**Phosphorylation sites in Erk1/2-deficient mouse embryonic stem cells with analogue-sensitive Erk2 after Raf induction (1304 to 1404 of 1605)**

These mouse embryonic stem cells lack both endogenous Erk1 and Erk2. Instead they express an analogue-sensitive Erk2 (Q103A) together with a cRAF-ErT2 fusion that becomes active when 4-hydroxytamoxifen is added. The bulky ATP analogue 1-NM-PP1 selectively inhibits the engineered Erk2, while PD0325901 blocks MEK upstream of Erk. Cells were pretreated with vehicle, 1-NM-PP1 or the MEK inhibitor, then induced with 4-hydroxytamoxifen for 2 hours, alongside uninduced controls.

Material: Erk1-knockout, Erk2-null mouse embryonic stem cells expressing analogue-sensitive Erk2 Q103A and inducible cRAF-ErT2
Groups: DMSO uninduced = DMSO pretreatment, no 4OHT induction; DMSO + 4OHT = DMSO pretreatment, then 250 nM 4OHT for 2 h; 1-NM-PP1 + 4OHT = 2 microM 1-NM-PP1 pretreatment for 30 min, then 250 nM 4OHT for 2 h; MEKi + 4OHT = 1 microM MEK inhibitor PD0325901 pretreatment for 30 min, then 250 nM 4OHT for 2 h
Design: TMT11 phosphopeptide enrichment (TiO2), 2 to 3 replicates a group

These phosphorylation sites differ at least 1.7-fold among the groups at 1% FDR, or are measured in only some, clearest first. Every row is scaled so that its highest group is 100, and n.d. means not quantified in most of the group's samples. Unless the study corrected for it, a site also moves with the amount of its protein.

| gene name | site | accession | protein name | DMSO uninduced | DMSO + 4OHT | 1-NM-PP1 + 4OHT | MEKi + 4OHT |
| --- | --- | --- | --- | --- | --- | --- | --- |
| Rasgrp2 | S563 | Q9QUG9 | RAS guanyl-releasing protein 2 | 74 | 100 | 58 | 51 |
| Dlc1 | S89 | Q9R0Z9 | Rho GTPase-activating protein 7 | 100 | 49 | 62 | 56 |
| Ets2 | S299 | P15037 | Protein C-ets-2 | 60 | 96 | 100 | 51 |
| Top2a | S1472 | Q01320 | DNA topoisomerase 2-alpha | 60 | 45 | 46 | 100 |
| Api5 | S469 | O35841 | Apoptosis inhibitor 5 | 58 | 100 | 52 | 46 |
| CLASP2 | S489 | O75122 | CLIP-associating protein 2 | 46 | 62 | 63 | 100 |
| Sipa1l1 | S162 | Q8C0T5 | Signal-induced proliferation-associated 1-like protein 1 | 48 | 60 | 74 | 100 |
| Tcf3 | S377 | P15806 | Transcription factor E2-alpha | 70 | 100 | 47 | 46 |
| Map1b | S1395 | P14873 | Microtubule-associated protein 1B | 78 | 53 | 100 | 73 |
| Clp1 | S2 | Q99LI9 | Polyribonucleotide 5'-hydroxyl-kinase Clp1 | 100 | 98 | 77 | 45 |
| Mta1 | S576 | Q8K4B0 | Metastasis-associated protein MTA1 | 66 | 51 | 72 | 100 |
| Gab1 | S652 | Q9QYY0 | GRB2-associated-binding protein 1 | 52 | 100 | 47 | 47 |
| Ranbp2 | T1150 | Q9ERU9 | E3 SUMO-protein ligase RanBP2 | 66 | 50 | 79 | 100 |
| Srrm1 | S714 | Q52KI8 | Serine/arginine repetitive matrix protein 1 | 100 | 85 | 74 | 45 |
| Srrm2 | S1419 | Q8BTI8 | Serine/arginine repetitive matrix protein 2 | 100 | 65 | 77 | 45 |
| Zc3h13 | S909 | E9Q784 | Zinc finger CCCH domain-containing protein 13 | 100 | 81 | 71 | 46 |
| Znf414 | S283 | Q9DCK4 | Zinc finger protein 414 | 79 | 46 | 80 | 100 |
| Ets2 | S300 | P15037 | Protein C-ets-2 | 61 | 96 | 100 | 50 |
| Erbb2 | S1103 | P70424 | Receptor tyrosine-protein kinase erbB-2 | 61 | 100 | 63 | 53 |
| Garre1 | S662 | Q8C5X1 | Granule associated Rac and RHOG effector 1 | 58 | 100 | 61 | 56 |
| Map4k4 | T840 | P97820 | Mitogen-activated protein kinase kinase kinase kinase 4 | 100 | 67 | 66 | 44 |
| Phyhipl | S15 | Q8BGT8 | Phytanoyl-CoA hydroxylase-interacting protein-like | 56 | 100 | 77 | 74 |
| RBM5 | S624 | P52756 | RNA-binding protein 5 | 50 | 49 | 61 | 100 |
| Srrm2 | S351 | Q8BTI8 | Serine/arginine repetitive matrix protein 2 | 100 | 76 | 73 | 46 |
| Fndc3b | Y268 | Q6NWW9 | Fibronectin type III domain-containing protein 3B | 55 | 100 | 67 | 53 |
| Kdm3a | T434 | Q6PCM1 | Lysine-specific demethylase 3A | 46 | 100 | 56 | 45 |
| PI4KA | T255 | P42356 | Phosphatidylinositol 4-kinase alpha | 62 | 100 | 74 | 46 |
| Srrm1 | S784 | Q52KI8 | Serine/arginine repetitive matrix protein 1 | 100 | 54 | 80 | 93 |
| TRAPPC14 | S495 | Q8WVR3 | Trafficking protein particle complex subunit 14 | 100 | 50 | 78 | 69 |
| RAP1GAP | S484 | P47736 | Rap1 GTPase-activating protein 1 | 68 | 100 | 72 | 47 |
| Ethe1 | S14 | Q9DCM0 | Persulfide dioxygenase ETHE1, mitochondrial | 59 | 100 | 59 | 49 |
| Cep55 | S426 | Q8BT07 | Centrosomal protein of 55 kDa | 60 | 100 | 55 | 49 |
| Fzr1 | S146 | Q9R1K5 | Fizzy-related protein homolog | 70 | 54 | 78 | 100 |
| Nck1 | S85 | Q99M51 | SH2/SH3 adapter protein Nck1 | 66 | 100 | 64 | 49 |
| Synj1 | S1350 | Q8CHC4 | Synaptojanin-1 | 55 | 100 | 60 | 66 |
| Araf | Y155 | P04627 | Serine/threonine-protein kinase A-Raf | 61 | 100 | 72 | 53 |
| Ticrr | S1078 | Q8BQ33 | Treslin | 53 | 66 | 84 | 100 |
| Dennd1a | S520 | Q8K382 | DENN domain-containing protein 1A | 59 | 100 | 61 | 49 |
| Sall1 | S1095 | Q9ER74 | Sal-like protein 1 | 49 | 52 | 66 | 100 |
| Nr2f6 | S35 and/or S41 | P43136 | Nuclear receptor subfamily 2 group F member 6 | 100 | 74 | 63 | 48 |
| Slain2 | S434 | Q8CI08 | SLAIN motif-containing protein 2 | 73 | 53 | 77 | 100 |
| Tlk2 | S150 | O55047 | Serine/threonine-protein kinase tousled-like 2 | 63 | 100 | 54 | 50 |
| Smtnl2 | S299 | Q8CI12 | Smoothelin-like protein 2 | 62 | 100 | 76 | 51 |
| Prrc2a | T797 | Q7TSC1 | Protein PRRC2A | 50 | 100 | 70 | 67 |
| Mga | T607 | A2AWL7 | MAX gene-associated protein | 59 | 48 | 68 | 100 |
| Tanc1 | T275 | Q0VGY8 | Protein TANC1 | 69 | 53 | 70 | 100 |
| Tsc22d4 | S123 | Q9EQN3 | TSC22 domain family protein 4 | 100 | 45 | 65 | 85 |
| Itprid2 | S667 | Q922B9 | Protein ITPRID2 | 48 | 98 | 92 | 100 |
| Bicd2 | S817 | Q921C5 | Protein bicaudal D homolog 2 | 59 | 100 | 63 | 46 |
| Rhbdf2 | S295 and/or S298 | Q80WQ6 | Inactive rhomboid protein 2 | 60 | 100 | 62 | 50 |
| Carmil1 | S1289 | Q6EDY6 | F-actin-uncapping protein LRRC16A | 53 | 100 | 58 | 47 |
| PDE4D/PDE4B | S197 | Q08499 | 3',5'-cyclic-AMP phosphodiesterase 4D | 99 | 56 | 100 | 86 |
| PTK2 | S910 | Q05397 | Focal adhesion kinase 1 | 52 | 100 | 65 | 69 |
| Irf2bpl | S637 | Q8K3X4 | Probable E3 ubiquitin-protein ligase IRF2BPL | 60 | 100 | 59 | 57 |
| Araf | S186 | P04627 | Serine/threonine-protein kinase A-Raf | 72 | 100 | 89 | 52 |
| Ncor1 | S2201 | Q60974 | Nuclear receptor corepressor 1 | 100 | 57 | 69 | 73 |
| Tlk1 | T78 | Q8C0V0 | Serine/threonine-protein kinase tousled-like 1 | 100 | 49 | 68 | 66 |
| Kdm3b | S799 | Q6ZPY7 | Lysine-specific demethylase 3B | 47 | 100 | 49 | 54 |
| Iqsec1 | S179 | Q8R0S2 | IQ motif and SEC7 domain-containing protein 1 | 46 | 100 | 88 | 91 |
| Sipa1l3 | S152 | G3X9J0 | Signal-induced proliferation-associated 1-like protein 3 | 48 | 100 | 83 | 64 |
| Add3 | S423 | Q9QYB5 | Gamma-adducin | 48 | 100 | 63 | 67 |
| Rps6kb2 | T420 | Q9Z1M4 | Ribosomal protein S6 kinase beta-2 | 52 | 100 | 67 | 65 |
| Lin9 | S309 | Q8C735 | Protein lin-9 homolog | 62 | 100 | 68 | 46 |
| Atrx | S35 | Q61687 | Transcriptional regulator ATRX | 70 | 100 | 57 | 47 |
| Tarbp2 | S151 | P97473 | RISC-loading complex subunit TARBP2 | 58 | 100 | 60 | 54 |
| Golga3 | S60 | P55937 | Golgin subfamily A member 3 | 100 | 78 | 77 | 50 |
| Usp10 | S712 | P52479 | Ubiquitin carboxyl-terminal hydrolase 10 | 47 | 100 | 59 | 63 |
| Hdac4/Hdac9/Hdac5 | S264 and/or S265 | Q6NZM9 | Histone deacetylase 4 | 84 | 51 | 72 | 100 |
| Ilf3 | T592 | Q9Z1X4 | Interleukin enhancer-binding factor 3 | 51 | 100 | 64 | 71 |
| Ahnak | S5555 | E9Q616 | AHNAK nucleoprotein | 55 | 100 | 73 | 62 |
| Rapgef1 | S350 | Q3UHC1 | CRK SH3-binding GNRP | 100 | 85 | 63 | 48 |
| Aagab | S211 | Q8R2R3 | Alpha- and gamma-adaptin-binding protein p34 | 68 | 100 | 62 | 53 |
| Dennd1a | S536 | Q8K382 | DENN domain-containing protein 1A | 70 | 100 | 79 | 52 |
| Numa1 | T1982 | E9Q7G0 | Nuclear mitotic apparatus protein 1 | 64 | 100 | 59 | 50 |
| Sall3 | S932 | Q62255 | Sal-like protein 3 | 60 | 52 | 68 | 100 |
| PCBP1 | S173 | Q15365 | Poly(rC)-binding protein 1 | 73 | 100 | 52 | 47 |
| Bcl6 | S458 | P41183 | B-cell lymphoma 6 protein homolog | 100 | 51 | 97 | 73 |
| Stx12 | S142 | Q9ER00 | Syntaxin-12 | 100 | 86 | 75 | 48 |
| Evl | S347 | P70429 | Ena/VASP-like protein | 52 | 100 | 59 | 51 |
| Trip12 | S267 | G5E870 | E3 ubiquitin-protein ligase TRIP12 | 50 | 49 | 69 | 100 |
| Srrm2 | S349 | Q8BTI8 | Serine/arginine repetitive matrix protein 2 | 100 | 76 | 74 | 48 |
| Slx9 | S192 | P58468 | Ribosome biogenesis protein SLX9 homolog | 56 | 100 | 56 | 55 |
| Mief1 | S55 | Q8BGV8 | Mitochondrial dynamics protein MID51 | 53 | 49 | 63 | 100 |
| Top2a | S1448 | Q01320 | DNA topoisomerase 2-alpha | 56 | 85 | 94 | 100 |
| Kat7 | S52 | Q5SVQ0 | Histone acetyltransferase KAT7 | 69 | 100 | 61 | 50 |
| Wee1 | S150 | P47810 | Wee1-like protein kinase | 100 | 70 | 59 | 51 |
| Srrm2 | T252 | Q8BTI8 | Serine/arginine repetitive matrix protein 2 | 100 | 92 | 80 | 47 |
| Kidins220 | T1707 | E9Q9B7 | Kinase D-interacting substrate of 220 kDa | 56 | 72 | 87 | 100 |
| Usp35 | S929 | M0QWN7 | Ubiquitin carboxyl-terminal hydrolase | 70 | 100 | 77 | 52 |
| Cenpc | S60 | P49452 | Centromere protein C | 60 | 48 | 79 | 100 |
| Dapk3 | S307 | O54784 | Death-associated protein kinase 3 | 48 | 49 | 59 | 100 |
| Slain2 | S358 | Q8CI08 | SLAIN motif-containing protein 2 | 88 | 55 | 100 | 95 |
| EXOC2 | T440 | Q96KP1 | Exocyst complex component 2 | 54 | 46 | 55 | 100 |
| Kctd16 | S372 | Q5DTY9 | BTB/POZ domain-containing protein KCTD16 | 72 | 52 | 76 | 100 |
| Tcf12 | S583 | Q61286 | Transcription factor 12 | 63 | 100 | 78 | 52 |
| Wee1 | T187 | P47810 | Wee1-like protein kinase | 48 | 55 | 75 | 100 |
| Rab11fip1 | S192 | Q9D620 | Rab11 family-interacting protein 1 | 54 | 73 | 91 | 100 |
| Ndrg2 | S342 | Q9QYG0 | Protein NDRG2 | 54 | 77 | 82 | 100 |
| Znf638 | S1571 | Q61464 | Zinc finger protein 638 | 53 | 100 | 59 | 67 |
| Rhbdf1 | T78 | Q6PIX5 | Inactive rhomboid protein 1 | 47 | 100 | 86 | 76 |
| DLC1 | S933 | Q96QB1 | Rho GTPase-activating protein 7 | 73 | 54 | 93 | 100 |